**Protein profiles of three human lung adenocarcinoma cell lines: ABC-1, PC-3 and RERF-LC-KJ**

Whole-cell proteomes of three cultured human lung adenocarcinoma cell lines were compared by fractionated label-free LC-MS/MS, with proteins quantified by spectral counts. The PC-3 line here is the lung adenocarcinoma line of that name, not the more widely used prostate cancer line PC-3. Because every group is a different cell line, differences reflect each line's own origin, genetics and differentiation state rather than any treatment.

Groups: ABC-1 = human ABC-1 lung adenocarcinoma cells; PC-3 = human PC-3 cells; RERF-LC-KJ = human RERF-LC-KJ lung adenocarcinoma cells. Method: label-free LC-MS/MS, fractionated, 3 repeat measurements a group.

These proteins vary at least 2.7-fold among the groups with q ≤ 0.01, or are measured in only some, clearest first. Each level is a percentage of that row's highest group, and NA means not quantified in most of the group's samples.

KRT7 (Keratin, type II cytoskeletal 7): ABC-1 = 100, PC-3 = <1, RERF-LC-KJ = 62; MVP (Major vault protein): ABC-1 = 100, PC-3 = <1, RERF-LC-KJ = 24; MYH10 (Myosin-10): ABC-1 = <1, PC-3 = 100, RERF-LC-KJ = 11; MSN (Moesin): ABC-1 = 100, PC-3 = NA, RERF-LC-KJ = 2; EPPK1 (Epiplakin): ABC-1 = 3, PC-3 = 84, RERF-LC-KJ = 100; H1-4 (Histone H1.4): ABC-1 = 100, PC-3 = 4, RERF-LC-KJ = 24; MISP (Mitotic interactor and substrate of PLK1): ABC-1 = 90, PC-3 = 4, RERF-LC-KJ = 100; TPR (Nucleoprotein TPR): ABC-1 = 100, PC-3 = 64, RERF-LC-KJ = 3; NUCB1 (Nucleobindin-1): ABC-1 = 87, PC-3 = 100, RERF-LC-KJ = 4; S100P (Protein S100-P): ABC-1 = 4, PC-3 = 14, RERF-LC-KJ = 100; XPOT (Exportin-T): ABC-1 = 3, PC-3 = 100, RERF-LC-KJ = 21; LAMA5 (Laminin subunit alpha-5): ABC-1 = 3, PC-3 = 100, RERF-LC-KJ = NA; SVIL (Supervillin): ABC-1 = 11, PC-3 = 100, RERF-LC-KJ = 3; EPS8L1 (Epidermal growth factor receptor kinase substrate 8-like protein 1): ABC-1 = 4, PC-3 = NA, RERF-LC-KJ = 100; TRIM29 (Tripartite motif-containing protein 29): ABC-1 = NA, PC-3 = 3, RERF-LC-KJ = 100; FAT1 (Protocadherin Fat 1): ABC-1 = 4, PC-3 = 38, RERF-LC-KJ = 100; CDKN2AIP (CDKN2A-interacting protein): ABC-1 = 8, PC-3 = 100, RERF-LC-KJ = 5; PAK2 (Serine/threonine-protein kinase PAK 2): ABC-1 = 41, PC-3 = 100, RERF-LC-KJ = 4.
ASS1 (Argininosuccinate synthase): ABC-1 = 4, PC-3 = 100, RERF-LC-KJ = 31; AP2A2 (AP-2 complex subunit alpha-2): ABC-1 = 3, PC-3 = 100, RERF-LC-KJ = 26; HSPA4L (Heat shock 70 kDa protein 4L): ABC-1 = 4, PC-3 = 100, RERF-LC-KJ = 4; HLA-A (HLA class I histocompatibility antigen, A alpha chain): ABC-1 = 100, PC-3 = 5, RERF-LC-KJ = 22; H1-5 (Histone H1.5): ABC-1 = 100, PC-3 = 5, RERF-LC-KJ = 21; UGP2 (UTP--glucose-1-phosphate uridylyltransferase): ABC-1 = 32, PC-3 = 100, RERF-LC-KJ = 4; ACADM (Medium-chain specific acyl-CoA dehydrogenase, mitochondrial): ABC-1 = 5, PC-3 = NA, RERF-LC-KJ = 100; ALCAM (CD166 antigen): ABC-1 = 100, PC-3 = 68, RERF-LC-KJ = 5; FBP1 (Fructose-1,6-bisphosphatase 1): ABC-1 = 100, PC-3 = NA, RERF-LC-KJ = 7; CNN2 (Calponin-2): ABC-1 = 100, PC-3 = 27, RERF-LC-KJ = 6; PFKM (ATP-dependent 6-phosphofructokinase, muscle type): ABC-1 = 5, PC-3 = 100, RERF-LC-KJ = 4; LPCAT1 (Lysophosphatidylcholine acyltransferase 1): ABC-1 = 36, PC-3 = 100, RERF-LC-KJ = 7; ARFGEF1 (Brefeldin A-inhibited guanine nucleotide-exchange protein 1): ABC-1 = 100, PC-3 = 42, RERF-LC-KJ = 4; ADD1 (Alpha-adducin): ABC-1 = 5, PC-3 = 100, RERF-LC-KJ = 9; SPATS2L (SPATS2-like protein): ABC-1 = 100, PC-3 = 6, RERF-LC-KJ = 8; NUP155 (Nuclear pore complex protein Nup155): ABC-1 = 4, PC-3 = 47, RERF-LC-KJ = 100; NAMPT (Nicotinamide phosphoribosyltransferase): ABC-1 = 100, PC-3 = 7, RERF-LC-KJ = 8; MBOAT7 (Membrane-bound acylglycerophosphatidylinositol O-acyltransferase MBOAT7): ABC-1 = 7, PC-3 = 100, RERF-LC-KJ = 37.
EML2 (Echinoderm microtubule-associated protein-like 2): ABC-1 = NA, PC-3 = 6, RERF-LC-KJ = 100; ARHGDIB (Rho GDP-dissociation inhibitor 2): ABC-1 = 100, PC-3 = 9, RERF-LC-KJ = 27; RO60 (RNA-binding protein RO60): ABC-1 = 25, PC-3 = 100, RERF-LC-KJ = 7; FREM2 (FRAS1-related extracellular matrix protein 2): ABC-1 = 6, PC-3 = 100, RERF-LC-KJ = NA; GBA1 (Lysosomal acid glucosylceramidase): ABC-1 = 8, PC-3 = 100, RERF-LC-KJ = 51; PYGL (Glycogen phosphorylase, liver form): ABC-1 = 28, PC-3 = 6, RERF-LC-KJ = 100; RBM8A (RNA-binding protein 8A): ABC-1 = 80, PC-3 = 9, RERF-LC-KJ = 100; ALDH16A1 (Aldehyde dehydrogenase family 16 member A1): ABC-1 = 17, PC-3 = 100, RERF-LC-KJ = 6; HSPA2 (Heat shock-related 70 kDa protein 2): ABC-1 = 100, PC-3 = 7, RERF-LC-KJ = 45; SELENBP1 (Methanethiol oxidase): ABC-1 = 6, PC-3 = NA, RERF-LC-KJ = 100; AGR2 (Anterior gradient protein 2 homolog): ABC-1 = 18, PC-3 = 4, RERF-LC-KJ = 100; KIAA1217 (Sickle tail protein homolog): ABC-1 = 5, PC-3 = 100, RERF-LC-KJ = 8; GCC2 (GRIP and coiled-coil domain-containing protein 2): ABC-1 = 100, PC-3 = 6, RERF-LC-KJ = 56; P4HA1 (Prolyl 4-hydroxylase subunit alpha-1): ABC-1 = 22, PC-3 = 100, RERF-LC-KJ = 6; GOLGA5 (Golgin subfamily A member 5): ABC-1 = 82, PC-3 = 8, RERF-LC-KJ = 100; GART (Trifunctional purine biosynthetic protein adenosine-3): ABC-1 = 8, PC-3 = 63, RERF-LC-KJ = 100; FXR1 (RNA-binding protein FXR1): ABC-1 = 7, PC-3 = 100, RERF-LC-KJ = 33; IRF2BPL (Probable E3 ubiquitin-protein ligase IRF2BPL): ABC-1 = 100, PC-3 = 10, RERF-LC-KJ = 7.
RPL3 (Large ribosomal subunit protein uL3): ABC-1 = 9, PC-3 = 100, RERF-LC-KJ = 29; RPL17 (Large ribosomal subunit protein uL22): ABC-1 = 92, PC-3 = 10, RERF-LC-KJ = 100; OCLN (Occludin): ABC-1 = 51, PC-3 = 100, RERF-LC-KJ = 9; DCXR (L-xylulose reductase): ABC-1 = 100, PC-3 = 6, RERF-LC-KJ = 60; CAD (Multifunctional protein CAD): ABC-1 = 22, PC-3 = 100, RERF-LC-KJ = 6; ABCF3 (ATP-binding cassette sub-family F member 3): ABC-1 = 7, PC-3 = 100, RERF-LC-KJ = 37; HMGCS1 (Hydroxymethylglutaryl-CoA synthase, cytoplasmic): ABC-1 = 7, PC-3 = 100, RERF-LC-KJ = 15; GSTP1 (Glutathione S-transferase P): ABC-1 = 8, PC-3 = 100, RERF-LC-KJ = 37; LMNB2 (Lamin-B2): ABC-1 = 100, PC-3 = 43, RERF-LC-KJ = 12; AGL (Glycogen debranching enzyme): ABC-1 = 6, PC-3 = NA, RERF-LC-KJ = 100; PGM2L1 (Glucose 1,6-bisphosphate synthase): ABC-1 = 100, PC-3 = 8, RERF-LC-KJ = NA; ILVBL (2-hydroxyacyl-CoA lyase 2): ABC-1 = 16, PC-3 = 100, RERF-LC-KJ = 9; PUS7 (Pseudouridylate synthase 7 homolog): ABC-1 = 100, PC-3 = 16, RERF-LC-KJ = 9; FKBP10 (Peptidyl-prolyl cis-trans isomerase FKBP10): ABC-1 = 94, PC-3 = 100, RERF-LC-KJ = 10; ALPP (Alkaline phosphatase, placental type): ABC-1 = 100, PC-3 = 10, RERF-LC-KJ = NA; AGPS (Alkyldihydroxyacetonephosphate synthase, peroxisomal): ABC-1 = 100, PC-3 = 8, RERF-LC-KJ = 42; CAPG (Macrophage-capping protein): ABC-1 = 100, PC-3 = 11, RERF-LC-KJ = 94; LAMC1 (Laminin subunit gamma-1): ABC-1 = 14, PC-3 = 100, RERF-LC-KJ = 8.
S100A11 (Protein S100-A11): ABC-1 = 72, PC-3 = 5, RERF-LC-KJ = 100; SETD3 (Actin-histidine N-methyltransferase): ABC-1 = NA, PC-3 = 100, RERF-LC-KJ = 8; ATL3 (Atlastin-3): ABC-1 = 10, PC-3 = 100, RERF-LC-KJ = 18; BIRC6 (Dual E2 ubiquitin-conjugating enzyme/E3 ubiquitin-protein ligase BIRC6): ABC-1 = 5, PC-3 = 100, RERF-LC-KJ = 9; PFKFB2 (6-phosphofructo-2-kinase/fructose-2,6-bisphosphatase 2): ABC-1 = 100, PC-3 = 17, RERF-LC-KJ = 9; RNF214 (RING finger protein 214): ABC-1 = 100, PC-3 = 8, RERF-LC-KJ = 11; CPSF6 (Cleavage and polyadenylation specificity factor subunit 6): ABC-1 = 9, PC-3 = 100, RERF-LC-KJ = 21; ABCF2 (ATP-binding cassette sub-family F member 2): ABC-1 = 47, PC-3 = 10, RERF-LC-KJ = 100; ABCD3 (ATP-binding cassette sub-family D member 3): ABC-1 = 32, PC-3 = 12, RERF-LC-KJ = 100; GOLIM4 (Golgi integral membrane protein 4): ABC-1 = 8, PC-3 = 100, RERF-LC-KJ = 6; ATP2B4 (Plasma membrane calcium-transporting ATPase 4): ABC-1 = 24, PC-3 = 100, RERF-LC-KJ = 10; OPA1 (Dynamin-like GTPase OPA1, mitochondrial): ABC-1 = 67, PC-3 = 100, RERF-LC-KJ = 7; TMX1 (Thioredoxin-related transmembrane protein 1): ABC-1 = 100, PC-3 = 11, RERF-LC-KJ = 40; RAC1 (Ras-related C3 botulinum toxin substrate 1): ABC-1 = 100, PC-3 = 9, RERF-LC-KJ = 56; FNBP1L (Formin-binding protein 1-like): ABC-1 = 21, PC-3 = 10, RERF-LC-KJ = 100; BCAM (Basal cell adhesion molecule): ABC-1 = 100, PC-3 = 10, RERF-LC-KJ = 15; MYO1C (Unconventional myosin-Ic): ABC-1 = 12, PC-3 = 100, RERF-LC-KJ = 59; DDX42 (ATP-dependent RNA helicase DDX42): ABC-1 = 7, PC-3 = 97, RERF-LC-KJ = 100.
OXCT1 (Succinyl-CoA:3-ketoacid coenzyme A transferase 1, mitochondrial): ABC-1 = 10, PC-3 = NA, RERF-LC-KJ = 100; MANBA (Beta-mannosidase): ABC-1 = 9, PC-3 = 100, RERF-LC-KJ = NA; LDHB (L-lactate dehydrogenase B chain): ABC-1 = 100, PC-3 = 63, RERF-LC-KJ = 13; FLNA (Filamin-A): ABC-1 = 84, PC-3 = 100, RERF-LC-KJ = 11; EXPH5 (Exophilin-5): ABC-1 = 100, PC-3 = 11, RERF-LC-KJ = NA; SNX8 (Sorting nexin-8): ABC-1 = 100, PC-3 = 9, RERF-LC-KJ = 10; VPS13C (Intermembrane lipid transfer protein VPS13C): ABC-1 = NA, PC-3 = 100, RERF-LC-KJ = 12; GOLM1 (Golgi membrane protein 1): ABC-1 = 65, PC-3 = 13, RERF-LC-KJ = 100; ENPP1 (Ectonucleotide pyrophosphatase/phosphodiesterase family member 1): ABC-1 = NA, PC-3 = 9, RERF-LC-KJ = 100; MAP7 (Ensconsin): ABC-1 = NA, PC-3 = 9, RERF-LC-KJ = 100; GNS (N-acetylglucosamine-6-sulfatase): ABC-1 = 12, PC-3 = 100, RERF-LC-KJ = 55; AP1B1 (AP-1 complex subunit beta-1): ABC-1 = 10, PC-3 = 100, RERF-LC-KJ = 45; CEACAM6 (Cell adhesion molecule CEACAM6): ABC-1 = 100, PC-3 = NA, RERF-LC-KJ = 12; TMX3 (Protein disulfide-isomerase TMX3): ABC-1 = 12, PC-3 = 100, RERF-LC-KJ = 10; SARG (Specifically androgen-regulated gene protein): ABC-1 = 100, PC-3 = 15, RERF-LC-KJ = 17; H4C1 (Histone H4): ABC-1 = 100, PC-3 = 9, RERF-LC-KJ = 29; RPLP2 (Large ribosomal subunit protein P2): ABC-1 = 13, PC-3 = NA, RERF-LC-KJ = 100; RBM39 (RNA-binding protein 39): ABC-1 = 13, PC-3 = 100, RERF-LC-KJ = 49.
WFS1 (Wolframin): ABC-1 = NA, PC-3 = 100, RERF-LC-KJ = 12; PTGFRN (Prostaglandin F2 receptor negative regulator): ABC-1 = 9, PC-3 = NA, RERF-LC-KJ = 100; PLCB3 (1-phosphatidylinositol 4,5-bisphosphate phosphodiesterase beta-3): ABC-1 = 11, PC-3 = NA, RERF-LC-KJ = 100; HEATR5B (HEAT repeat-containing protein 5B): ABC-1 = 8, PC-3 = 100, RERF-LC-KJ = 19; RAB13 (Ras-related protein Rab-13): ABC-1 = 24, PC-3 = 11, RERF-LC-KJ = 100; SUN2 (SUN domain-containing protein 2): ABC-1 = 10, PC-3 = 100, RERF-LC-KJ = NA; NELFB (Negative elongation factor B): ABC-1 = 28, PC-3 = 100, RERF-LC-KJ = 11; GLB1 (Beta-galactosidase): ABC-1 = 12, PC-3 = 100, RERF-LC-KJ = 18; SH3GLB1 (Endophilin-B1): ABC-1 = 52, PC-3 = 9, RERF-LC-KJ = 100; PLXNB2 (Plexin-B2): ABC-1 = 71, PC-3 = 14, RERF-LC-KJ = 100; PDE4DIP (Myomegalin): ABC-1 = NA, PC-3 = 9, RERF-LC-KJ = 100; EXOC8 (Exocyst complex component 8): ABC-1 = 100, PC-3 = 24, RERF-LC-KJ = 12; ALDH7A1 (Alpha-aminoadipic semialdehyde dehydrogenase): ABC-1 = 100, PC-3 = NA, RERF-LC-KJ = 10; KRT19 (Keratin, type I cytoskeletal 19): ABC-1 = 52, PC-3 = 13, RERF-LC-KJ = 100; ARHGEF1 (Rho guanine nucleotide exchange factor 1): ABC-1 = 42, PC-3 = 10, RERF-LC-KJ = 100; LARS1 (Leucine--tRNA ligase, cytoplasmic): ABC-1 = 11, PC-3 = 100, RERF-LC-KJ = 100; SDC1 (Syndecan-1): ABC-1 = 14, PC-3 = 38, RERF-LC-KJ = 100; CDC73 (Parafibromin): ABC-1 = 10, PC-3 = 100, RERF-LC-KJ = 32.
FAM114A1 (Protein NOXP20): ABC-1 = 54, PC-3 = 13, RERF-LC-KJ = 100; ARHGEF12 (Rho guanine nucleotide exchange factor 12): ABC-1 = 100, PC-3 = 15, RERF-LC-KJ = NA; STAT1 (Signal transducer and activator of transcription 1-alpha/beta): ABC-1 = 100, PC-3 = 15, RERF-LC-KJ = 49; SCEL (Sciellin): ABC-1 = 100, PC-3 = 19, RERF-LC-KJ = 83; NOP58 (Nucleolar protein 58): ABC-1 = 10, PC-3 = 100, RERF-LC-KJ = 18; VWA8 (von Willebrand factor A domain-containing protein 8): ABC-1 = 10, PC-3 = 100, RERF-LC-KJ = NA; UAP1 (UDP-N-acetylhexosamine pyrophosphorylase): ABC-1 = 15, PC-3 = NA, RERF-LC-KJ = 100; UBE2L3 (Ubiquitin-conjugating enzyme E2 L3): ABC-1 = 16, PC-3 = NA, RERF-LC-KJ = 100; UBXN7 (UBX domain-containing protein 7): ABC-1 = 16, PC-3 = 100, RERF-LC-KJ = 14; AFDN (Afadin): ABC-1 = 100, PC-3 = 55, RERF-LC-KJ = 11; CD109 (CD109 antigen): ABC-1 = 100, PC-3 = NA, RERF-LC-KJ = 15; GLUL (Glutamine synthetase): ABC-1 = 15, PC-3 = 16, RERF-LC-KJ = 100; ITGA2 (Integrin alpha-2): ABC-1 = 16, PC-3 = NA, RERF-LC-KJ = 100; SDHA (Succinate dehydrogenase [ubiquinone] flavoprotein subunit, mitochondrial): ABC-1 = 18, PC-3 = 100, RERF-LC-KJ = 28; SSH3 (Protein phosphatase Slingshot homolog 3): ABC-1 = 73, PC-3 = 12, RERF-LC-KJ = 100; EHD4 (EH domain-containing protein 4): ABC-1 = 100, PC-3 = 30, RERF-LC-KJ = 19; MPP7 (MAGUK p55 subfamily member 7): ABC-1 = 15, PC-3 = 100, RERF-LC-KJ = NA; PSAT1 (Phosphoserine aminotransferase): ABC-1 = 16, PC-3 = 100, RERF-LC-KJ = 33.
EXOC6B (Exocyst complex component 6B): ABC-1 = 100, PC-3 = 54, RERF-LC-KJ = 12; MSH2 (DNA mismatch repair protein Msh2): ABC-1 = 16, PC-3 = 100, RERF-LC-KJ = 42; EPB41L1 (Band 4.1-like protein 1): ABC-1 = 100, PC-3 = 15, RERF-LC-KJ = NA; DDX18 (ATP-dependent RNA helicase DDX18): ABC-1 = 100, PC-3 = 14, RERF-LC-KJ = 42; YAP1 (Transcriptional coactivator YAP1): ABC-1 = 54, PC-3 = 100, RERF-LC-KJ = 18; TGM2 (Protein-glutamine gamma-glutamyltransferase 2): ABC-1 = 100, PC-3 = 12, RERF-LC-KJ = 72; MCCC1 (Methylcrotonoyl-CoA carboxylase subunit alpha, mitochondrial): ABC-1 = 13, PC-3 = 100, RERF-LC-KJ = 27; S100A14 (Protein S100-A14): ABC-1 = 15, PC-3 = NA, RERF-LC-KJ = 100; NAPRT (Nicotinate phosphoribosyltransferase): ABC-1 = NA, PC-3 = 13, RERF-LC-KJ = 100; PSME1 (Proteasome activator complex subunit 1): ABC-1 = 100, PC-3 = 16, RERF-LC-KJ = 24; RPS6KA3 (Ribosomal protein S6 kinase alpha-3): ABC-1 = 100, PC-3 = 23, RERF-LC-KJ = 18; SCYL1 (N-terminal kinase-like protein): ABC-1 = 72, PC-3 = 14, RERF-LC-KJ = 100; GALNT3 (Polypeptide N-acetylgalactosaminyltransferase 3): ABC-1 = 18, PC-3 = NA, RERF-LC-KJ = 100; PTPN12 (Tyrosine-protein phosphatase non-receptor type 12): ABC-1 = 100, PC-3 = NA, RERF-LC-KJ = 16; SEPTIN11 (Septin-11): ABC-1 = 100, PC-3 = 33, RERF-LC-KJ = 14; LAD1 (Ladinin-1): ABC-1 = 100, PC-3 = 73, RERF-LC-KJ = 16; SRSF3 (Serine/arginine-rich splicing factor 3): ABC-1 = 100, PC-3 = 16, RERF-LC-KJ = 64; CKMT1A (Creatine kinase U-type, mitochondrial): ABC-1 = 15, PC-3 = 81, RERF-LC-KJ = 100.
PSPC1 (Paraspeckle component 1): ABC-1 = 100, PC-3 = 79, RERF-LC-KJ = 21; PACSIN2 (Protein kinase C and casein kinase substrate in neurons protein 2): ABC-1 = 100, PC-3 = 17, RERF-LC-KJ = 58; ATP6V1A (V-type proton ATPase catalytic subunit A): ABC-1 = 25, PC-3 = 100, RERF-LC-KJ = 19; ANXA3 (Annexin A3): ABC-1 = 100, PC-3 = 16, RERF-LC-KJ = 99; ESYT1 (Extended synaptotagmin-1): ABC-1 = 15, PC-3 = 100, RERF-LC-KJ = 55; G6PD (Glucose-6-phosphate 1-dehydrogenase): ABC-1 = 24, PC-3 = 100, RERF-LC-KJ = 24; KHSRP (Far upstream element-binding protein 2): ABC-1 = 100, PC-3 = 49, RERF-LC-KJ = 22; LZTFL1 (Leucine zipper transcription factor-like protein 1): ABC-1 = 100, PC-3 = 14, RERF-LC-KJ = 59; CSRP1 (Cysteine and glycine-rich protein 1): ABC-1 = 52, PC-3 = 17, RERF-LC-KJ = 100; RAB11FIP1 (Rab11 family-interacting protein 1): ABC-1 = 97, PC-3 = 20, RERF-LC-KJ = 100; ACAD9 (Complex I assembly factor ACAD9, mitochondrial): ABC-1 = 20, PC-3 = 100, RERF-LC-KJ = 24; EIF4B (Eukaryotic translation initiation factor 4B): ABC-1 = 22, PC-3 = 100, RERF-LC-KJ = 84; ITGB1 (Integrin beta-1): ABC-1 = 16, PC-3 = 85, RERF-LC-KJ = 100; SEC22B (Vesicle-trafficking protein SEC22b): ABC-1 = 46, PC-3 = 21, RERF-LC-KJ = 100; PFKP (ATP-dependent 6-phosphofructokinase, platelet type): ABC-1 = 72, PC-3 = 23, RERF-LC-KJ = 100; RCC2 (Protein RCC2): ABC-1 = 45, PC-3 = 100, RERF-LC-KJ = 19; BAIAP2L1 (BAR/IMD domain-containing adapter protein 2-like 1): ABC-1 = 100, PC-3 = 19, RERF-LC-KJ = 73; PCYT1A (Choline-phosphate cytidylyltransferase A): ABC-1 = 22, PC-3 = 100, RERF-LC-KJ = 17.
LMNA (Prelamin-A/C): ABC-1 = 100, PC-3 = 25, RERF-LC-KJ = 35; STXBP2 (Syntaxin-binding protein 2): ABC-1 = 57, PC-3 = 100, RERF-LC-KJ = 17; ACSL1 (Long-chain-fatty-acid--CoA ligase 1): ABC-1 = 21, PC-3 = 100, RERF-LC-KJ = 72; SERPINH1 (Serpin H1): ABC-1 = 100, PC-3 = 23, RERF-LC-KJ = 18; SEPTIN9 (Septin-9): ABC-1 = 100, PC-3 = 24, RERF-LC-KJ = 57; ACLY (ATP-citrate synthase): ABC-1 = 20, PC-3 = 100, RERF-LC-KJ = 63; SEC24C (Protein transport protein Sec24C): ABC-1 = 16, PC-3 = 100, RERF-LC-KJ = 77; ASNS (Asparagine synthetase [glutamine-hydrolyzing]): ABC-1 = 24, PC-3 = 100, RERF-LC-KJ = 88; GGCT (Gamma-glutamylcyclotransferase): ABC-1 = 100, PC-3 = 24, RERF-LC-KJ = 94; RPN2 (Dolichyl-diphosphooligosaccharide--protein glycosyltransferase subunit 2): ABC-1 = 19, PC-3 = 100, RERF-LC-KJ = 43; AP2M1 (AP-2 complex subunit mu): ABC-1 = 26, PC-3 = 100, RERF-LC-KJ = 21; HSPD1 (60 kDa heat shock protein, mitochondrial): ABC-1 = 58, PC-3 = 100, RERF-LC-KJ = 25; FMR1 (Fragile X messenger ribonucleoprotein 1): ABC-1 = 18, PC-3 = 100, RERF-LC-KJ = NA; RHOA (Transforming protein RhoA): ABC-1 = 100, PC-3 = 21, RERF-LC-KJ = 81; IGF2BP2 (Insulin-like growth factor 2 mRNA-binding protein 2): ABC-1 = 24, PC-3 = 100, RERF-LC-KJ = NA; SLC1A5 (Neutral amino acid transporter B(0)): ABC-1 = 23, PC-3 = 100, RERF-LC-KJ = 65; NARS1 (Asparagine--tRNA ligase, cytoplasmic): ABC-1 = 23, PC-3 = 100, RERF-LC-KJ = 37; PYCR1 (Pyrroline-5-carboxylate reductase 1, mitochondrial): ABC-1 = 100, PC-3 = 18, RERF-LC-KJ = 99.
PPME1 (Protein phosphatase methylesterase 1): ABC-1 = 100, PC-3 = 69, RERF-LC-KJ = 19; AHCYL1 (S-adenosylhomocysteine hydrolase-like protein 1): ABC-1 = 61, PC-3 = 21, RERF-LC-KJ = 100; OCIAD2 (OCIA domain-containing protein 2): ABC-1 = 20, PC-3 = NA, RERF-LC-KJ = 100; ACO1 (Cytoplasmic aconitate hydratase): ABC-1 = 100, PC-3 = 48, RERF-LC-KJ = 21; HLA-B (HLA class I histocompatibility antigen, B alpha chain): ABC-1 = 100, PC-3 = 29, RERF-LC-KJ = 22; CSE1L (Exportin-2): ABC-1 = 23, PC-3 = 100, RERF-LC-KJ = 44; MAGED2 (Melanoma-associated antigen D2): ABC-1 = 100, PC-3 = 92, RERF-LC-KJ = 25; CD44 (CD44 antigen): ABC-1 = 23, PC-3 = NA, RERF-LC-KJ = 100; TRIM16 (Tripartite motif-containing protein 16): ABC-1 = NA, PC-3 = 100, RERF-LC-KJ = 21; CYBRD1 (Plasma membrane ascorbate-dependent reductase CYBRD1): ABC-1 = NA, PC-3 = 100, RERF-LC-KJ = 23; ATP6V1B2 (V-type proton ATPase subunit B, brain isoform): ABC-1 = 36, PC-3 = 100, RERF-LC-KJ = 20; HK1 (Hexokinase-1): ABC-1 = 21, PC-3 = 100, RERF-LC-KJ = 82; APRT (Adenine phosphoribosyltransferase): ABC-1 = 86, PC-3 = 23, RERF-LC-KJ = 100; U2AF2 (Splicing factor U2AF 65 kDa subunit): ABC-1 = 24, PC-3 = 100, RERF-LC-KJ = 65; GLO1 (Lactoylglutathione lyase): ABC-1 = 90, PC-3 = 23, RERF-LC-KJ = 100; CBX3 (Chromobox protein homolog 3): ABC-1 = 100, PC-3 = 22, RERF-LC-KJ = 73; EIF2A (Eukaryotic translation initiation factor 2A): ABC-1 = 24, PC-3 = 100, RERF-LC-KJ = 44; EHD1 (EH domain-containing protein 1): ABC-1 = 51, PC-3 = 100, RERF-LC-KJ = 26.
LONP1 (Lon protease homolog, mitochondrial): ABC-1 = 35, PC-3 = 100, RERF-LC-KJ = 23; FASN (Fatty acid synthase): ABC-1 = 24, PC-3 = 100, RERF-LC-KJ = 66; IPO7 (Importin-7): ABC-1 = 26, PC-3 = 66, RERF-LC-KJ = 100; SLC2A1 (Solute carrier family 2, facilitated glucose transporter member 1): ABC-1 = 100, PC-3 = 37, RERF-LC-KJ = 26; TOR1AIP1 (Torsin-1A-interacting protein 1): ABC-1 = 100, PC-3 = 94, RERF-LC-KJ = 25; FKBP4 (Peptidyl-prolyl cis-trans isomerase FKBP4): ABC-1 = 28, PC-3 = 100, RERF-LC-KJ = 63; EIF3L (Eukaryotic translation initiation factor 3 subunit L): ABC-1 = 29, PC-3 = 88, RERF-LC-KJ = 100; SYPL1 (Synaptophysin-like protein 1): ABC-1 = 100, PC-3 = 28, RERF-LC-KJ = 71; IGF2BP3 (Insulin-like growth factor 2 mRNA-binding protein 3): ABC-1 = 44, PC-3 = 100, RERF-LC-KJ = 28; LGALS3BP (Galectin-3-binding protein): ABC-1 = 100, PC-3 = 28, RERF-LC-KJ = 71; NT5C2 (Cytosolic purine 5'-nucleotidase): ABC-1 = 29, PC-3 = 100, RERF-LC-KJ = 81; TMPO (Lamina-associated polypeptide 2, isoform alpha): ABC-1 = 29, PC-3 = 100, RERF-LC-KJ = 39; GPX1 (Glutathione peroxidase 1): ABC-1 = 100, PC-3 = NA, RERF-LC-KJ = 33; TUBB4B (Tubulin beta-4B chain): ABC-1 = 100, PC-3 = 29, RERF-LC-KJ = 30; HSP90B1 (Endoplasmin): ABC-1 = 28, PC-3 = 100, RERF-LC-KJ = 48; DPYSL2 (Dihydropyrimidinase-related protein 2): ABC-1 = 31, PC-3 = 100, RERF-LC-KJ = NA; PDLIM5 (PDZ and LIM domain protein 5): ABC-1 = 97, PC-3 = 31, RERF-LC-KJ = 100; YARS1 (Tyrosine--tRNA ligase, cytoplasmic): ABC-1 = 95, PC-3 = 100, RERF-LC-KJ = 33.
VWA5A (von Willebrand factor A domain-containing protein 5A): ABC-1 = 100, PC-3 = NA, RERF-LC-KJ = 30; PLS1 (Plastin-1): ABC-1 = 37, PC-3 = 100, RERF-LC-KJ = 33.

The epithelial keratin KRT7 and the adhesion molecule CEACAM6 are highest in ABC-1 and very low or not detected in PC-3, which instead leads for non-muscle myosin MYH10, laminin alpha-5 and several metabolic enzymes such as ASS1 and PFKM. RERF-LC-KJ stands out for S100P, TRIM29 and FAT1. The three replicates per line are technical repeats rather than independent cultures, so they do not capture biological variation. Spectral counts are semi-quantitative, so modest differences for low-count proteins should be read with caution.